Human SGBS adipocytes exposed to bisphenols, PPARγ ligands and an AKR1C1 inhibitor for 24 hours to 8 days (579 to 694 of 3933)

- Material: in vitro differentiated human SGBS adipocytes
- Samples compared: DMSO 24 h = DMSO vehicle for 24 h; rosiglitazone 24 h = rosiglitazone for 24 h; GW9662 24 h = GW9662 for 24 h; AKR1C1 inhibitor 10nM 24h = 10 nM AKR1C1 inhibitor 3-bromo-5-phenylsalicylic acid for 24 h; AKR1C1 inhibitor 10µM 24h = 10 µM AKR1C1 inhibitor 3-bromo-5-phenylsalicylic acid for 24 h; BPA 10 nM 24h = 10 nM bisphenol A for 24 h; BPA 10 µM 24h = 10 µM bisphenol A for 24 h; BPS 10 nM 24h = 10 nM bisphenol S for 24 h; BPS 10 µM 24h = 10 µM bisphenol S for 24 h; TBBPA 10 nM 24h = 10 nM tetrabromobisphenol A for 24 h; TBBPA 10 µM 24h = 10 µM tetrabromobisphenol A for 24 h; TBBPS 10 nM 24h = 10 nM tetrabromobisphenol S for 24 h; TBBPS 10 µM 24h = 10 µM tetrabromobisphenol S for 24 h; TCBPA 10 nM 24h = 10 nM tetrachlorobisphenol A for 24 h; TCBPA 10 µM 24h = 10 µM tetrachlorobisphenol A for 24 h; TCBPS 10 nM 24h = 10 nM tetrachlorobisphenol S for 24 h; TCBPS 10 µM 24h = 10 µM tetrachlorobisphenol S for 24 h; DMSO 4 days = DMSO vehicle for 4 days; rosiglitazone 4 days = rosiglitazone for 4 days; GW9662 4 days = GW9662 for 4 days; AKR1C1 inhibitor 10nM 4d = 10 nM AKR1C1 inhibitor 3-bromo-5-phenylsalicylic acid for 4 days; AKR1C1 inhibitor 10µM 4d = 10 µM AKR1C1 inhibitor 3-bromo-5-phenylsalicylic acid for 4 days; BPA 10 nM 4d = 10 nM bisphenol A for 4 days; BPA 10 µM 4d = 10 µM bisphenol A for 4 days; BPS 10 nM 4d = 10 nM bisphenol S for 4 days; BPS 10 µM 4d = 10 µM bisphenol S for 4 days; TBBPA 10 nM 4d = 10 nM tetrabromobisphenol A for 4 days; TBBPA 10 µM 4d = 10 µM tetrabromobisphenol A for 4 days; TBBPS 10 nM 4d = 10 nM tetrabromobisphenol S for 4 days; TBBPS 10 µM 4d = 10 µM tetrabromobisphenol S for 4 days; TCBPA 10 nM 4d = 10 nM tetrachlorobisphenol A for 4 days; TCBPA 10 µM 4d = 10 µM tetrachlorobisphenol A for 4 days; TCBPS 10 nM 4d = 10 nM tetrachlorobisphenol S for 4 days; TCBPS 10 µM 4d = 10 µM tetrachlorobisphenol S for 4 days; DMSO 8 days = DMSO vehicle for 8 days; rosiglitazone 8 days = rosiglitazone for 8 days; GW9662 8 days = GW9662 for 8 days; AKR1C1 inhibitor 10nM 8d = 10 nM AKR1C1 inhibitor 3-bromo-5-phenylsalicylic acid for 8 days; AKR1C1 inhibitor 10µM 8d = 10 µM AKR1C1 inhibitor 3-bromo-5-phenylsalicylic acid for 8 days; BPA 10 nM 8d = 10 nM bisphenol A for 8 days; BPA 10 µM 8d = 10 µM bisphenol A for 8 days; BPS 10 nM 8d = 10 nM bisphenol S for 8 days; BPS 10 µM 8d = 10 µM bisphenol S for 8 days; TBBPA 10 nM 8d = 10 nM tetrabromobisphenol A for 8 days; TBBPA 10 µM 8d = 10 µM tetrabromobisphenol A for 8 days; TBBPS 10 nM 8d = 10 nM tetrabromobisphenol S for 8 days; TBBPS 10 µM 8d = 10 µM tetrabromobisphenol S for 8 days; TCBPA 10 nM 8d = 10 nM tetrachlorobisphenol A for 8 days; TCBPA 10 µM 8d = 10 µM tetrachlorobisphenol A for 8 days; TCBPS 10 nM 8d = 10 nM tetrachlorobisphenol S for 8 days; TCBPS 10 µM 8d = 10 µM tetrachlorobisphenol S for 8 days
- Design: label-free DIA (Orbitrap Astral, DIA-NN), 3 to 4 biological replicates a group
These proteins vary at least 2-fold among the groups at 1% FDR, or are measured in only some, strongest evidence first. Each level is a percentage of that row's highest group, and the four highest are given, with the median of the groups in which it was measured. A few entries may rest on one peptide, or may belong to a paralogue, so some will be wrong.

- MRPL33, Large ribosomal subunit protein bL33m: AKR1C1 inhibitor 10nM 8d (100), AKR1C1 inhibitor 10µM 8d (98), TCBPS 10 µM 8d (98), GW9662 4 days (95), median of 51 (80)
- MAP3K5, Mitogen-activated protein kinase kinase kinase 5: BPA 10 nM 4d (100), TCBPS 10 nM 8d (98), TBBPA 10 nM 8d (96), TBBPS 10 nM 4d (93), median of 50 (74)
- FOXO1, Forkhead box protein O1: rosiglitazone 8 days (100), AKR1C1 inhibitor 10µM 4d (95), AKR1C1 inhibitor 10µM 8d (94), TBBPS 10 µM 4d (93), median of 51 (77)
- RXRA, Retinoic acid receptor RXR-alpha: TBBPA 10 nM 8d (100), BPA 10 nM 4d (97), TCBPS 10 nM 4d (97), BPA 10 nM 8d (97), median of 51 (77)
- HSPG2, Basement membrane-specific heparan sulfate proteoglycan core protein: AKR1C1 inhibitor 10µM 24h (100), AKR1C1 inhibitor 10nM 24h (99), DMSO 24 h (98), GW9662 4 days (96), median of 51 (81)
- SLC25A45, Solute carrier family 25 member 45: AKR1C1 inhibitor 10µM 8d (100), TCBPS 10 µM 8d (100), BPS 10 µM 8d (89), AKR1C1 inhibitor 10nM 8d (88), median of 51 (54)
- BSCL2, Seipin: TBBPS 10 µM 4d (100), TBBPS 10 µM 8d (100), rosiglitazone 8 days (99), rosiglitazone 4 days (90), median of 51 (54)
- GPATCH11, G patch domain-containing protein 11: TBBPS 10 µM 4d (100), TCBPS 10 µM 24h (97), AKR1C1 inhibitor 10nM 8d (96), TBBPS 10 µM 8d (94), median of 51 (73)
- DCAF6, DDB1- and CUL4-associated factor 6: DMSO 8 days (100), TCBPS 10 nM 4d (96), TCBPA 10 nM 4d (94), TBBPS 10 nM 8d (94), median of 51 (78)
- SOD2, Superoxide dismutase [Mn], mitochondrial: TBBPA 10 µM 8d (100), BPA 10 nM 8d (72), BPS 10 nM 8d (63), TCBPS 10 nM 8d (58), median of 51 (22)
- GALNT5, Polypeptide N-acetylgalactosaminyltransferase 5: TCBPA 10 µM 8d (100), TCBPA 10 µM 4d (100), TBBPA 10 µM 4d (78), AKR1C1 inhibitor 10nM 24h (75), median of 51 (51)
- CERCAM, Inactive glycosyltransferase 25 family member 3: BPA 10 µM 8d (100), BPA 10 nM 8d (100), BPS 10 nM 8d (98), AKR1C1 inhibitor 10nM 8d (91), median of 51 (69)
- FGF1, Fibroblast growth factor 1: TCBPA 10 µM 8d (100), TCBPA 10 µM 4d (63), TBBPA 10 µM 4d (53), TBBPA 10 µM 8d (39), median of 49 (20)
- GREM1, Gremlin-1: AKR1C1 inhibitor 10nM 24h (100), TBBPA 10 µM 24h (95), GW9662 24 h (90), BPA 10 µM 24h (77), median of 51 (35)
- CD248, Endosialin: AKR1C1 inhibitor 10nM 8d (100), AKR1C1 inhibitor 10nM 4d (90), GW9662 4 days (84), BPA 10 nM 8d (82), median of 51 (64)
- TP53BP1, TP53-binding protein 1: AKR1C1 inhibitor 10nM 24h (100), AKR1C1 inhibitor 10µM 24h (100), TBBPS 10 µM 24h (44), TBBPS 10 nM 24h (41), median of 51 (26)
- CTH, Cystathionine gamma-lyase: TBBPA 10 µM 8d (100), TCBPA 10 µM 8d (78), TBBPA 10 µM 4d (64), TCBPA 10 µM 4d (60), median of 51 (33)
- PRP4K, Serine/threonine-protein kinase PRP4 homolog: TBBPS 10 nM 24h (100), AKR1C1 inhibitor 10µM 24h (100), TBBPS 10 µM 24h (94), AKR1C1 inhibitor 10nM 24h (93), median of 51 (47)
- NIBAN2, Protein Niban 2: TBBPA 10 µM 8d (100), TCBPA 10 µM 8d (81), BPA 10 nM 8d (69), TCBPA 10 µM 4d (65), median of 51 (50)
- SESN2, Sestrin-2: TBBPA 10 µM 4d (100), TCBPA 10 µM 8d (96), TCBPA 10 µM 4d (88), TCBPA 10 nM 24h (88), median of 51 (37)
- AQP7, Aquaporin-7: DMSO 24 h (100), rosiglitazone 24 h (99), GW9662 24 h (93), TCBPS 10 µM 24h (92), median of 51 (58)
- FTH1, Ferritin heavy chain: TCBPA 10 nM 24h (100), BPA 10 µM 8d (95), BPA 10 nM 8d (91), TCBPA 10 nM 8d (91), median of 51 (61)
- TRIM2, Tripartite motif-containing protein 2: TBBPA 10 µM 8d (100), TCBPA 10 µM 8d (79), TCBPA 10 µM 4d (66), TBBPA 10 µM 4d (63), median of 51 (45)
- FBLN2, Fibulin-2: AKR1C1 inhibitor 10nM 24h (100), AKR1C1 inhibitor 10µM 24h (95), BPS 10 nM 8d (82), BPA 10 nM 8d (81), median of 51 (56)
- NHLRC1, E3 ubiquitin-protein ligase NHLRC1: AKR1C1 inhibitor 10nM 8d (100), AKR1C1 inhibitor 10µM 8d (86), TBBPA 10 µM 8d (82), TBBPS 10 nM 8d (80), median of 51 (51)
- TNS2, Tensin-2: BPA 10 nM 8d (100), BPS 10 nM 8d (98), TCBPS 10 nM 8d (97), TBBPA 10 nM 8d (89), median of 51 (52)
- BRIX1, Ribosome biogenesis protein BRX1 homolog: AKR1C1 inhibitor 10µM 24h (100), AKR1C1 inhibitor 10nM 24h (94), TBBPA 10 µM 8d (72), DMSO 24 h (47), median of 51 (32)
- NME6, Nucleoside diphosphate kinase 6: TCBPS 10 µM 8d (100), TBBPS 10 µM 8d (100), TBBPS 10 µM 4d (95), rosiglitazone 8 days (95), median of 51 (74)
- ADAMTS2, A disintegrin and metalloproteinase with thrombospondin motifs 2: DMSO 24 h (100), GW9662 24 h (95), TBBPS 10 nM 24h (89), BPS 10 nM 24h (89), median of 51 (77)
- PEX11A, Peroxisomal membrane protein 11A: rosiglitazone 8 days (100), TCBPS 10 µM 8d (89), TBBPS 10 µM 8d (84), BPS 10 µM 8d (78), median of 51 (49)
- SLC31A1, High affinity copper uptake protein 1: TBBPA 10 µM 8d (100), TCBPA 10 µM 8d (48), TCBPA 10 µM 4d (45), TCBPA 10 nM 24h (43), median of 51 (34)
- LMOD1, Leiomodin-1: DMSO 24 h (100), AKR1C1 inhibitor 10nM 24h (93), TCBPA 10 nM 24h (86), AKR1C1 inhibitor 10µM 24h (84), median of 51 (61)
- FNBP1L, Formin-binding protein 1-like: DMSO 8 days (100), TBBPS 10 nM 8d (95), TCBPS 10 nM 8d (95), BPA 10 nM 8d (94), median of 51 (66)
- PPARG, Peroxisome proliferator-activated receptor gamma: TBBPS 10 nM 4d (100), BPA 10 nM 4d (89), TCBPA 10 nM 4d (89), BPS 10 nM 4d (86), median of 51 (72)
- PIEZO1, Piezo-type mechanosensitive ion channel component 1: DMSO 8 days (100), BPA 10 nM 8d (99), AKR1C1 inhibitor 10nM 8d (96), BPA 10 µM 8d (93), median of 51 (88)
- MINPP1, Multiple inositol polyphosphate phosphatase 1: AKR1C1 inhibitor 10nM 8d (100), BPA 10 µM 8d (97), BPS 10 nM 8d (96), BPA 10 nM 8d (95), median of 51 (82)
- H2BC18/H2BC9/H2BC5/…, Histone H2B type 2-F: TBBPA 10 µM 8d (100), AKR1C1 inhibitor 10nM 24h (77), BPA 10 µM 24h (69), AKR1C1 inhibitor 10µM 24h (69), median of 51 (32)
- WARS1, Tryptophan--tRNA ligase, cytoplasmic: TBBPA 10 µM 8d (100), TCBPA 10 µM 8d (87), TCBPA 10 µM 4d (68), TBBPA 10 µM 4d (68), median of 51 (35)
- TMEM63A, Mechanosensitive cation channel TMEM63A: TBBPS 10 nM 8d (100), DMSO 8 days (88), TCBPA 10 nM 8d (87), TCBPS 10 nM 8d (83), median of 51 (59)
- L2HGDH, L-2-hydroxyglutarate dehydrogenase, mitochondrial: rosiglitazone 8 days (100), TBBPS 10 µM 8d (75), TBBPS 10 µM 4d (74), rosiglitazone 4 days (74), median of 51 (54)
- MRPL44, Large ribosomal subunit protein mL44: TBBPS 10 µM 4d (100), TCBPS 10 µM 4d (99), rosiglitazone 4 days (97), BPS 10 µM 4d (94), median of 51 (86)
- PRMT7, Protein arginine N-methyltransferase 7: rosiglitazone 24 h (100), GW9662 24 h (83), TCBPS 10 µM 24h (81), TBBPS 10 µM 24h (80), median of 51 (52)
- FBXO30, F-box only protein 30: TBBPA 10 µM 8d (100), TCBPA 10 µM 8d (73), TBBPA 10 µM 4d (64), TCBPA 10 µM 4d (56), median of 51 (46)
- HMGN5, High mobility group nucleosome-binding domain-containing protein 5: rosiglitazone 8 days (100), rosiglitazone 24 h (96), rosiglitazone 4 days (90), DMSO 24 h (88), median of 51 (51)
- EBNA1BP2, Probable rRNA-processing protein EBP2: AKR1C1 inhibitor 10nM 24h (100), AKR1C1 inhibitor 10µM 24h (98), TBBPA 10 µM 8d (53), DMSO 24 h (47), median of 51 (25)
- PTK2B, Protein-tyrosine kinase 2-beta: AKR1C1 inhibitor 10µM 8d (100), BPS 10 µM 8d (100), TCBPS 10 µM 8d (99), GW9662 8 days (92), median of 51 (75)
- ALG3, Dol-P-Man:Man(5)GlcNAc(2)-PP-Dol alpha-1,3-mannosyltransferase: AKR1C1 inhibitor 10nM 8d (100), TBBPS 10 nM 8d (99), TBBPA 10 nM 24h (98), BPA 10 nM 24h (97), median of 51 (90)
- PCOLCE2, Procollagen C-endopeptidase enhancer 2: TCBPS 10 nM 8d (100), BPS 10 nM 8d (97), TBBPS 10 nM 8d (96), BPA 10 µM 8d (94), median of 51 (59)
- DOCK11, Dedicator of cytokinesis protein 11: rosiglitazone 8 days (100), rosiglitazone 4 days (78), TBBPS 10 µM 8d (71), rosiglitazone 24 h (69), median of 51 (53)
- ABCG1, ATP-binding cassette sub-family G member 1: AKR1C1 inhibitor 10µM 8d (100), rosiglitazone 8 days (87), TBBPS 10 µM 8d (85), TCBPS 10 µM 8d (74), median of 40 (31)
- MRPL9, Large ribosomal subunit protein bL9m: GW9662 4 days (100), rosiglitazone 4 days (100), TBBPS 10 µM 4d (99), TCBPA 10 µM 4d (98), median of 51 (90)
- BST1, ADP-ribosyl cyclase/cyclic ADP-ribose hydrolase 2: TBBPA 10 µM 8d (100), AKR1C1 inhibitor 10nM 24h (72), AKR1C1 inhibitor 10µM 24h (61), BPS 10 nM 8d (60), median of 51 (41)
- ADAM15, Disintegrin and metalloproteinase domain-containing protein 15: BPA 10 µM 8d (100), AKR1C1 inhibitor 10nM 8d (90), TBBPA 10 nM 8d (86), BPA 10 nM 8d (84), median of 51 (59)
- TTC38, Tetratricopeptide repeat protein 38: TCBPS 10 nM 24h (100), AKR1C1 inhibitor 10µM 24h (99), TCBPS 10 µM 24h (98), TBBPS 10 nM 24h (97), median of 51 (84)
- NDN, Necdin: rosiglitazone 8 days (100), rosiglitazone 24 h (92), rosiglitazone 4 days (91), TCBPS 10 µM 4d (84), median of 51 (64)
- MRPL18, Large ribosomal subunit protein uL18m: TBBPS 10 nM 4d (100), TBBPS 10 µM 4d (97), AKR1C1 inhibitor 10nM 8d (95), BPS 10 µM 4d (94), median of 51 (84)
- SON, Protein SON: TBBPS 10 µM 24h (100), TCBPS 10 µM 24h (95), AKR1C1 inhibitor 10µM 24h (91), AKR1C1 inhibitor 10nM 24h (88), median of 51 (48)
- ILRUN, Protein ILRUN: rosiglitazone 24 h (100), rosiglitazone 4 days (97), rosiglitazone 8 days (96), TBBPS 10 µM 24h (86), median of 51 (57)
- TMEM41B, Transmembrane protein 41B: TBBPA 10 µM 8d (100), TCBPA 10 µM 8d (72), TBBPA 10 µM 4d (66), TCBPA 10 µM 4d (54), median of 51 (37)
- SULT1A1, Sulfotransferase 1A1: TCBPS 10 nM 8d (100), TBBPS 10 nM 8d (99), TCBPA 10 nM 8d (98), TBBPA 10 nM 8d (97), median of 51 (59)
- TGFBI, Transforming growth factor-beta-induced protein ig-h3: AKR1C1 inhibitor 10nM 24h (100), AKR1C1 inhibitor 10µM 24h (82), GW9662 4 days (72), TBBPA 10 µM 8d (63), median of 51 (41)
- ABCC3, ATP-binding cassette sub-family C member 3: DMSO 8 days (100), AKR1C1 inhibitor 10nM 8d (99), BPA 10 nM 8d (98), BPA 10 µM 8d (98), median of 51 (61)
- TM9SF1, Transmembrane 9 superfamily member 1: DMSO 24 h (100), rosiglitazone 24 h (92), BPA 10 nM 24h (88), GW9662 24 h (88), median of 51 (73)
- MRPL47, Large ribosomal subunit protein uL29m: TCBPS 10 µM 8d (100), rosiglitazone 8 days (100), GW9662 4 days (95), TCBPS 10 µM 4d (94), median of 51 (84)
- ASNS, Asparagine synthetase [glutamine-hydrolyzing]: TBBPA 10 µM 4d (100), TBBPA 10 µM 8d (84), TCBPA 10 µM 8d (75), TCBPA 10 µM 4d (74), median of 51 (41)
- PTTG1IP, Pituitary tumor-transforming gene 1 protein-interacting protein: TBBPA 10 µM 8d (100), TCBPA 10 nM 24h (69), TBBPA 10 µM 4d (68), TCBPA 10 µM 8d (66), median of 51 (53)
- OGA, Protein O-GlcNAcase: TCBPA 10 µM 8d (100), TBBPA 10 µM 8d (99), TCBPA 10 µM 4d (80), TBBPA 10 µM 4d (78), median of 51 (45)
- ACHE, Acetylcholinesterase: BPA 10 µM 8d (100), BPS 10 µM 8d (89), TCBPS 10 nM 8d (88), BPS 10 nM 8d (87), median of 51 (75)
- MRGPRF, Mas-related G-protein coupled receptor member F: TBBPA 10 µM 8d (100), TCBPA 10 µM 8d (88), BPA 10 µM 8d (86), BPA 10 nM 8d (86), median of 51 (54)
- DDX21, Nucleolar RNA helicase 2: AKR1C1 inhibitor 10µM 24h (100), AKR1C1 inhibitor 10nM 24h (97), TBBPA 10 µM 8d (84), rosiglitazone 24 h (77), median of 51 (43)
- DPYSL3, Dihydropyrimidinase-related protein 3: TBBPA 10 µM 8d (100), TCBPA 10 µM 8d (71), TCBPA 10 µM 4d (62), TBBPA 10 µM 4d (59), median of 51 (44)
- SLC19A1, Reduced folate transporter: rosiglitazone 8 days (100), rosiglitazone 24 h (96), rosiglitazone 4 days (93), DMSO 24 h (93), median of 51 (47)
- CELF2, CUGBP Elav-like family member 2: BPS 10 nM 8d (100), AKR1C1 inhibitor 10nM 8d (99), TCBPS 10 nM 8d (97), TBBPA 10 nM 8d (96), median of 51 (69)
- TRA2A, Transformer-2 protein homolog alpha: AKR1C1 inhibitor 10nM 24h (100), DMSO 24 h (98), AKR1C1 inhibitor 10µM 24h (91), TBBPS 10 µM 24h (79), median of 51 (42)
- MRPL2, Large ribosomal subunit protein uL2m: GW9662 24 h (100), rosiglitazone 8 days (98), rosiglitazone 24 h (95), DMSO 24 h (91), median of 51 (76)
- EPHA4, Ephrin type-A receptor 4: TBBPA 10 µM 8d (100), AKR1C1 inhibitor 10nM 8d (99), BPA 10 µM 8d (88), BPA 10 nM 8d (86), median of 51 (53)
- P4HA1, Prolyl 4-hydroxylase subunit alpha-1: BPS 10 nM 8d (100), BPA 10 nM 8d (100), BPA 10 µM 8d (100), DMSO 8 days (96), median of 51 (76)
- ABCA2, ATP-binding cassette sub-family A member 2: BPA 10 µM 8d (100), DMSO 8 days (94), BPA 10 µM 4d (92), TBBPA 10 nM 8d (89), median of 51 (76)
- SLC16A7, Monocarboxylate transporter 2: rosiglitazone 8 days (100), TCBPS 10 µM 8d (97), TBBPS 10 µM 8d (97), AKR1C1 inhibitor 10µM 8d (95), median of 51 (71)
- RCC1L, RCC1-like G exchanging factor-like protein: rosiglitazone 8 days (100), TBBPS 10 µM 8d (77), rosiglitazone 4 days (76), rosiglitazone 24 h (75), median of 51 (63)
- CRYBG1, Beta/gamma crystallin domain-containing protein 1: TCBPA 10 µM 8d (100), TBBPA 10 µM 8d (88), TBBPA 10 µM 4d (72), TCBPA 10 µM 4d (65), median of 51 (37)
- NHERF1, Na(+)/H(+) exchange regulatory cofactor NHE-RF1: TCBPS 10 nM 4d (100), TCBPS 10 nM 8d (92), TBBPS 10 nM 4d (88), BPA 10 µM 4d (86), median of 51 (56)
- TXNRD1, Thioredoxin reductase 1, cytoplasmic: TBBPA 10 µM 8d (100), TCBPA 10 µM 8d (65), TCBPA 10 µM 4d (51), TBBPA 10 µM 4d (49), median of 51 (37)
- POMGNT1, Protein O-linked-mannose beta-1,2-N-acetylglucosaminyltransferase 1: rosiglitazone 4 days (100), TCBPS 10 µM 24h (98), rosiglitazone 8 days (96), BPS 10 µM 24h (94), median of 51 (77)
- SESN1, Sestrin-1: TBBPS 10 nM 24h (100), TBBPS 10 µM 24h (100), TCBPS 10 nM 24h (99), BPA 10 µM 24h (99), median of 51 (76)
- LAMA4, Laminin subunit alpha-4: AKR1C1 inhibitor 10µM 24h (100), rosiglitazone 24 h (98), TBBPS 10 µM 24h (96), DMSO 24 h (96), median of 51 (74)
- TMED3, Transmembrane emp24 domain-containing protein 3: TBBPA 10 µM 8d (100), TCBPA 10 µM 8d (61), TBBPA 10 µM 24h (61), BPS 10 nM 24h (60), median of 51 (47)
- TACC2, Transforming acidic coiled-coil-containing protein 2: rosiglitazone 8 days (100), rosiglitazone 4 days (86), rosiglitazone 24 h (80), TCBPS 10 µM 24h (69), median of 51 (50)
- QSOX1, Sulfhydryl oxidase 1: TBBPA 10 µM 8d (100), TCBPA 10 µM 8d (44), TBBPA 10 µM 4d (39), TCBPS 10 nM 24h (36), median of 51 (31)
- SRGAP1, SLIT-ROBO Rho GTPase-activating protein 1: TBBPA 10 µM 8d (100), TCBPA 10 µM 8d (78), BPA 10 nM 8d (78), BPS 10 nM 8d (75), median of 51 (58)
- METTL15, 12S rRNA N(4)-cytidine methyltransferase METTL15: GW9662 24 h (100), rosiglitazone 4 days (95), AKR1C1 inhibitor 10µM 8d (94), GW9662 8 days (94), median of 51 (82)
- SERPINI1, Neuroserpin: TBBPA 10 µM 8d (100), TCBPA 10 µM 8d (84), TBBPS 10 µM 8d (79), TBBPS 10 µM 4d (67), median of 51 (40)
- DUSP22, Dual specificity protein phosphatase 22: rosiglitazone 24 h (100), DMSO 24 h (98), rosiglitazone 8 days (88), AKR1C1 inhibitor 10µM 8d (88), median of 51 (64)
- GPCPD1, Glycerophosphocholine phosphodiesterase GPCPD1: TBBPA 10 µM 4d (100), TCBPA 10 µM 8d (92), TCBPA 10 µM 4d (91), TCBPA 10 nM 24h (63), median of 51 (44)
- CACNA2D1, Voltage-dependent calcium channel subunit alpha-2/delta-1: TBBPA 10 µM 8d (100), BPS 10 nM 8d (76), BPA 10 nM 8d (73), AKR1C1 inhibitor 10nM 24h (70), median of 51 (42)
- PFKP, ATP-dependent 6-phosphofructokinase, platelet type: TBBPA 10 µM 8d (100), TCBPA 10 µM 8d (71), TCBPA 10 µM 4d (70), TBBPA 10 µM 4d (68), median of 51 (53)
- HSP90AA4P, Putative heat shock protein HSP 90-alpha A4: TCBPS 10 µM 24h (100), BPS 10 µM 24h (90), TCBPS 10 nM 24h (74), TBBPS 10 nM 24h (71), median of 50 (23)
- SH3PXD2B, SH3 and PX domain-containing protein 2B: BPA 10 µM 8d (100), BPA 10 nM 8d (92), DMSO 8 days (88), BPS 10 nM 8d (84), median of 51 (57)
- MGMT, Methylated-DNA--protein-cysteine methyltransferase: TCBPS 10 µM 4d (100), TCBPS 10 nM 24h (98), TBBPS 10 µM 4d (96), BPS 10 nM 4d (91), median of 51 (67)
- CPT1A, Carnitine O-palmitoyltransferase 1, liver isoform: TBBPA 10 µM 8d (100), TCBPA 10 µM 8d (80), TCBPA 10 µM 4d (73), TBBPA 10 µM 4d (65), median of 51 (43)
- ITGA2, Integrin alpha-2: TBBPA 10 µM 8d (100), TCBPA 10 µM 8d (75), TCBPA 10 µM 4d (59), TBBPA 10 µM 4d (58), median of 51 (43)
- RETREG1, Reticulophagy regulator 1: BPS 10 µM 8d (100), AKR1C1 inhibitor 10µM 8d (93), TCBPS 10 µM 8d (87), TBBPA 10 nM 8d (84), median of 51 (66)
- RHOBTB3, Rho-related BTB domain-containing protein 3: AKR1C1 inhibitor 10nM 24h (100), TBBPS 10 µM 24h (99), TBBPS 10 µM 4d (98), AKR1C1 inhibitor 10µM 24h (97), median of 51 (83)
- CSRP1, Cysteine and glycine-rich protein 1: TBBPA 10 µM 8d (100), TCBPA 10 µM 4d (66), BPA 10 nM 8d (64), DMSO 8 days (63), median of 51 (54)
- PTGDS, Prostaglandin-H2 D-isomerase: BPA 10 µM 4d (100), BPA 10 µM 8d (99), TBBPA 10 µM 8d (90), TBBPS 10 nM 4d (88), median of 51 (73)
- UBE2H, Ubiquitin-conjugating enzyme E2 H: BPS 10 nM 8d (100), TCBPS 10 nM 8d (86), TCBPA 10 nM 8d (85), GW9662 4 days (84), median of 51 (55)
- ARRB1, Beta-arrestin-1: DMSO 8 days (100), TCBPS 10 nM 4d (88), rosiglitazone 8 days (88), TBBPS 10 nM 8d (87), median of 51 (76)
- PHLDA3, Pleckstrin homology-like domain family A member 3: rosiglitazone 24 h (100), AKR1C1 inhibitor 10µM 8d (94), rosiglitazone 4 days (93), TCBPS 10 µM 8d (92), median of 51 (80)
- PLAAT3, Phospholipase A and acyltransferase 3: rosiglitazone 8 days (100), rosiglitazone 4 days (83), rosiglitazone 24 h (79), TBBPS 10 µM 8d (79), median of 51 (53)
- POSTN, Periostin: TBBPA 10 µM 8d (100), TCBPA 10 µM 4d (86), TCBPA 10 µM 8d (81), TBBPA 10 µM 4d (73), median of 51 (48)
- TAX1BP1, Tax1-binding protein 1: TBBPA 10 µM 8d (100), TCBPA 10 µM 8d (53), TCBPA 10 nM 24h (52), TBBPA 10 µM 24h (50), median of 51 (33)
- HMBOX1, Homeobox-containing protein 1: TCBPA 10 nM 24h (100), TBBPA 10 µM 24h (83), DMSO 24 h (81), TBBPS 10 nM 24h (81), median of 51 (60)
- PHLDB1, Pleckstrin homology-like domain family B member 1: AKR1C1 inhibitor 10nM 8d (100), BPA 10 nM 8d (98), BPS 10 nM 8d (96), AKR1C1 inhibitor 10nM 4d (95), median of 51 (72)
- OGDHL, 2-oxoglutarate dehydrogenase-like, mitochondrial: DMSO 24 h (100), GW9662 24 h (77), rosiglitazone 24 h (69), DMSO 8 days (28), median of 51 (14)
- CTSK, Cathepsin K: DMSO 24 h (100), TCBPA 10 µM 4d (96), TCBPA 10 µM 24h (96), AKR1C1 inhibitor 10nM 24h (94), median of 51 (66)
- MEGF8, Multiple epidermal growth factor-like domains protein 8: BPA 10 µM 8d (100), TBBPS 10 nM 8d (99), BPS 10 nM 8d (98), AKR1C1 inhibitor 10nM 8d (97), median of 51 (81)